Acylcarnitines in human SUM-159 breast cancer cells treated with increasing doses of metformin

SUM-159 is a human triple-negative breast cancer cell line. The cells were left untreated or exposed for 24 hours to metformin at 0.01, 0.05 or 5 mM. Metformin is a biguanide that inhibits mitochondrial respiration and activates AMPK; low doses are thought to promote fatty acid beta-oxidation, and high doses to suppress oxidative metabolism. Carnitine and its acyl esters, which carry fatty acids and other acyl groups into mitochondria, were measured by targeted LC-MS.

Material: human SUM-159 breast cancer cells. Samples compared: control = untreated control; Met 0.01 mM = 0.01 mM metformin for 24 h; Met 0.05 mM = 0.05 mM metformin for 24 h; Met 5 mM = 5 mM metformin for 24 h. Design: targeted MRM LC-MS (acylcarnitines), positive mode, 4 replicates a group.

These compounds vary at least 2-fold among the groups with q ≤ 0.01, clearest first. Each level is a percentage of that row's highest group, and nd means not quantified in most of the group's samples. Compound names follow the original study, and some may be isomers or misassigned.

Propionylcarnitine | control = 100, Met 0.01 mM = 89, Met 0.05 mM = 85, Met 5 mM = 26
CAR 2:0 | control = 85, Met 0.01 mM = 87, Met 0.05 mM = 100, Met 5 mM = 40
Carnitine | control = 87, Met 0.01 mM = 92, Met 0.05 mM = 100, Met 5 mM = 38
Deoxycarnitine | control = 57, Met 0.01 mM = 58, Met 0.05 mM = 100, Met 5 mM = 42
CAR 5:0;O2 | control = 47, Met 0.01 mM = 50, Met 0.05 mM = 48, Met 5 mM = 100
2-Methylbutyryl carnitine or Isovaleryl carnitine | control = 100, Met 0.01 mM = 89, Met 0.05 mM = 97, Met 5 mM = 46

The two lower doses leave free carnitine, acetylcarnitine, propionylcarnitine and the C5 acylcarnitine close to control levels. At 5 mM these fall to roughly a quarter to a half of their highest level, whereas the oxygenated C5 species CAR 5:0;O2 is highest at that dose. This points to a broad drop in the carnitine pool and short-chain acyl groups only at the high dose.